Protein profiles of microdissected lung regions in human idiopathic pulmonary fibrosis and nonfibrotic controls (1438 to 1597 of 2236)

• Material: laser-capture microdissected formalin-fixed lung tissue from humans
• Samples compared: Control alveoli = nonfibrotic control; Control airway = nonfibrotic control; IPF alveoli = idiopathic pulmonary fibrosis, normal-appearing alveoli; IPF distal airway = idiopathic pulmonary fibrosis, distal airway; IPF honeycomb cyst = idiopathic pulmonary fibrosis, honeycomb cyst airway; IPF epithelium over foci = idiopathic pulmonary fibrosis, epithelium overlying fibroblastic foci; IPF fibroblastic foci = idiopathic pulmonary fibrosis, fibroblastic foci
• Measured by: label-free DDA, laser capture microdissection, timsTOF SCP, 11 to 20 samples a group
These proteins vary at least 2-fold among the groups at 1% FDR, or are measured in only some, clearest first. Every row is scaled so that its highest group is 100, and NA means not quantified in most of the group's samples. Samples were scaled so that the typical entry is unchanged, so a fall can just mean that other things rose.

Gene	Accession	Control alveoli	Control airway	IPF alveoli	IPF distal airway	IPF honeycomb cyst	IPF epithelium over foci	IPF fibroblastic foci
ECHS1	P30084	37	73	45	82	100	66	59
CFAP141	Q5VU69	NA	NA	NA	11	NA	100	NA
BDH2	Q9BUT1	68	32	39	49	67	65	100
TEKT3	Q9BXF9	NA	76	NA	100	34	NA	NA
PFAS	O15067	NA	NA	NA	23	11	NA	100
AGO1	Q9UL18	NA	100	NA	68	62	78	26
IGKV4-1	P06312	NA	NA	NA	NA	21	40	100
RETN	Q9HD89	100	NA	36	NA	NA	18	NA
EPS15L1	Q9UBC2	NA	23	26	91	100	37	76
MXRA5	Q9NR99	79	100	35	21	9	50	35
SH3BGRL3	Q9H299	75	46	99	44	44	87	100
ZC3HAV1	Q7Z2W4	69	97	64	100	89	71	39
BPNT1	O95861	NA	100	NA	67	66	46	32
TBL1XR1	Q9BZK7	NA	NA	NA	100	97	NA	28
CUL3	Q13618	NA	49	NA	100	83	17	NA
COPB1	P53618	NA	23	39	74	90	32	100
ATXN10	Q9UBB4	NA	40	NA	100	90	20	33
RBMS1	P29558	NA	NA	NA	30	40	NA	100
CHMP3	Q9Y3E7	NA	NA	NA	24	37	100	33
SAXO4	Q7Z5V6	NA	100	NA	81	28	NA	NA
IFT172	Q9UG01	NA	98	NA	100	40	NA	NA
CKB	P12277	32	100	26	69	32	35	44
HSD17B10	Q99714	75	34	100	51	67	65	85
SRCIN1	Q9C0H9	NA	68	NA	100	41	NA	26
ABCC3	O15438	NA	NA	NA	NA	20	100	NA
ROPN1L	Q96C74	NA	86	NA	100	40	NA	NA
EIF5B	O60841	NA	100	NA	48	48	26	19
ELOC	Q15369	NA	89	55	100	88	46	NA
PPP1CA	P62136	NA	18	39	15	23	100	22
MACROH2A1	O75367	40	85	46	100	75	61	40
PREB	Q9HCU5	NA	NA	NA	19	27	100	NA
CAD	P27708	NA	43	100	43	32	72	15
F12	P00748	NA	NA	NA	NA	NA	100	29
LIMA1	Q9UHB6	38	28	33	71	91	55	100
HMGB1	P09429	46	60	50	100	86	42	97
ABHD14B	Q96IU4	62	100	59	95	91	40	72
KIAA1217	Q5T5P2	NA	44	26	76	100	37	35
RAB1B	Q9H0U4	100	81	81	64	61	61	47
ARHGAP25	P42331	20	NA	100	NA	NA	NA	13
SND1	Q7KZF4	43	51	61	51	72	77	100
PRPF19	Q9UMS4	23	71	32	100	82	46	55
GALNT3	Q14435	NA	15	NA	100	77	NA	NA
SQOR	Q9Y6N5	54	49	100	54	62	97	42
SUPT16H	Q9Y5B9	NA	100	NA	86	74	46	45
UQCRC1	P31930	51	100	62	79	68	57	46
C7orf57	Q8NEG2	NA	100	NA	50	21	NA	NA
CLPP	Q16740	NA	NA	NA	100	71	NA	26
STX12	Q86Y82	100	65	95	29	21	79	44
CCT8	P50990	44	100	54	98	83	54	58
PRCP	P42785	100	79	89	29	30	62	29
DNAH1	Q9P2D7	NA	17	NA	100	47	NA	32
DST	Q03001	100	15	35	25	27	28	31
TCERG1	O14776	NA	52	NA	100	90	48	25
C7	P10643	NA	NA	NA	NA	NA	34	100
FUNDC2	Q9BWH2	NA	23	NA	87	54	NA	100
XRCC5	P13010	44	92	50	100	88	80	83
ZG16B	Q96DA0	100	21	54	11	19	36	16
COL5A3	P25940	100	24	30	20	9	NA	25
M6PR	P20645	70	61	79	16	35	100	NA
CLEC16A	Q2KHT3	NA	NA	NA	47	53	NA	100
MACROH2A2	Q9P0M6	NA	68	23	100	89	64	39
MTARC2	Q969Z3	100	53	95	65	79	47	34
CORO7	P57737	NA	73	50	100	68	43	37
RPS24	P62847	NA	39	26	85	100	47	70
USO1	O60763	40	78	53	100	92	63	68
DNAJA4	Q8WW22	NA	85	NA	100	50	NA	NA
PDCD10	Q9BUL8	89	100	77	55	56	80	41
ABCB10	Q9NRK6	NA	100	NA	6	6	NA	NA
NEDD4L	Q96PU5	NA	100	NA	53	52	31	NA
NTPCR	Q9BSD7	NA	100	NA	25	25	53	NA
FUS	P35637	42	65	66	99	86	54	100
ADAR	P55265	NA	91	42	94	100	97	37
RPS28	P62857	85	98	95	67	64	100	40
IGKV3D-15	A0A087WSY6	NA	NA	NA	NA	30	NA	100
DYNC1LI2	O43237	NA	39	37	60	77	53	100
SF3B6	Q9Y3B4	NA	97	NA	100	94	51	24
GOT1	P17174	50	100	47	56	49	52	33
YARS1	P54577	29	33	28	93	94	37	100
MROH1	Q8NDA8	NA	NA	NA	27	17	NA	100
CAPNS2	Q96L46	100	68	67	42	39	66	26
TMSB10	P63313	57	44	100	34	43	65	90
C4A	P0C0L4	NA	NA	NA	29	NA	NA	100
LSM5	Q9Y4Y9	NA	NA	NA	100	83	21	36
ATXN2L	Q8WWM7	NA	NA	NA	100	76	NA	24
MNS1	Q8NEH6	NA	NA	35	36	18	100	63
ALDH2	P05091	72	52	82	54	72	100	48
CD63	P08962	84	23	58	48	100	59	45
S100P	P25815	77	100	32	78	98	35	23
NEBL	O76041	90	55	88	100	75	22	NA
SCGB3A1	Q96QR1	NA	25	NA	42	100	NA	NA
STXBP1	P61764	NA	96	38	88	61	29	100
CFAP77	Q6ZQR2	NA	100	NA	84	26	NA	NA
BLMH	Q13867	100	36	52	21	26	34	22
COX5B	P10606	39	77	67	100	84	68	85
ATP5PO	P48047	77	100	79	71	56	70	45
AKR1B1	P15121	49	37	63	49	47	66	100
MUC4	Q99102	NA	24	NA	11	25	100	NA
YTHDF2	Q9Y5A9	NA	26	NA	75	100	NA	40
LSM3	P62310	55	100	72	85	76	83	34
EIF4A3	P38919	58	100	56	85	72	58	47
POLR2E	P19388	NA	100	26	93	72	81	NA
SCGB2A2	Q13296	100	55	77	32	20	29	27
MDH1	P40925	36	80	51	86	69	55	100
ANP32A	P39687	45	53	46	94	99	46	100
GART	P22102	NA	NA	NA	91	100	NA	27
PPP3R1	P63098	NA	NA	NA	35	NA	NA	100
PSAP	P07602	44	34	46	47	67	64	100
HP1BP3	Q5SSJ5	41	30	48	50	52	53	100
FBP2	O00757	NA	NA	82	28	32	100	49
ALDH1A3	P47895	NA	NA	NA	31	38	NA	100
IGLV3-10	A0A075B6K4	NA	NA	NA	NA	25	NA	100
EIF3D	O15371	NA	45	NA	70	100	34	85
IFT140	Q96RY7	NA	100	NA	76	33	NA	NA
AIFM1	O95831	NA	43	25	100	80	44	52
IGHV3-30	P01768	43	18	80	59	68	57	100
PPIH	O43447	NA	100	NA	14	10	NA	NA
GYG1	P46976	71	44	53	41	41	55	100
CFAP52	Q8N1V2	NA	84	NA	100	36	NA	NA
SQSTM1	Q13501	NA	NA	NA	42	44	100	36
C1QA	P02745	NA	NA	44	NA	NA	55	100
SHTN1	A0MZ66	NA	40	37	87	64	100	NA
ELMOD2	Q8IZ81	NA	96	NA	100	13	75	35
ST6GAL1	P15907	NA	NA	NA	13	100	NA	NA
DGLUCY	Q7Z3D6	NA	79	NA	100	81	NA	28
CIMIP2B	A8MTA8	NA	70	NA	100	27	NA	NA
IDH1	O75874	49	91	55	73	100	61	57
RFX2	P48378	NA	100	NA	77	30	NA	NA
IQCG	Q9H095	100	NA	65	24	NA	34	97
NDUFAB1	O14561	NA	NA	NA	100	76	NA	28
RPL27A	P46776	42	53	52	55	89	65	100
MUC1	P15941	NA	36	39	35	100	82	NA
SLC25A24	Q6NUK1	46	95	51	100	62	47	45
MRPS6	P82932	NA	22	NA	42	31	NA	100
METTL3	Q86U44	NA	100	NA	29	11	NA	NA
CHI3L1	P36222	95	23	100	NA	21	58	31
MGP	P08493	96	79	74	44	29	55	100
SKIC3	Q6PGP7	NA	89	NA	86	100	NA	29
ECH1	Q13011	69	100	93	81	68	69	43
COX6C	P09669	31	50	62	100	99	47	97
PCNP	Q8WW12	NA	77	27	100	99	58	68
ERAP2	Q6P179	NA	NA	100	20	31	96	33
PPP1R13L	Q8WUF5	77	100	46	61	91	92	28
EEF1E1	O43324	NA	49	30	75	100	30	42
C1QBP	Q07021	NA	55	39	95	100	38	93
ITPR2	Q14571	NA	59	NA	33	21	100	NA
DHX9	Q08211	39	100	42	94	74	57	34
SMPD3	Q9NY59	NA	48	NA	100	21	NA	NA
VTA1	Q9NP79	58	69	58	100	77	38	75
SFXN1	Q9H9B4	NA	100	52	69	58	65	37
AKAP13	Q12802	NA	100	NA	67	65	58	25
TRABD	Q9H4I3	NA	100	92	12	NA	25	NA
IL16	Q14005	NA	NA	NA	NA	17	NA	100
DTNB	O60941	NA	100	NA	13	NA	NA	NA
ERLIN2	O94905	33	80	46	100	57	70	31
PTGR2	Q8N8N7	NA	47	100	60	38	NA	NA
GGCT	O75223	100	49	77	76	77	37	23
CAMSAP3	Q9P1Y5	NA	100	NA	37	12	NA	NA
VPS33A	Q96AX1	NA	100	NA	18	25	NA	24
FKBP4	Q02790	NA	29	NA	97	100	NA	28
CNOT1	A5YKK6	NA	37	NA	100	93	30	NA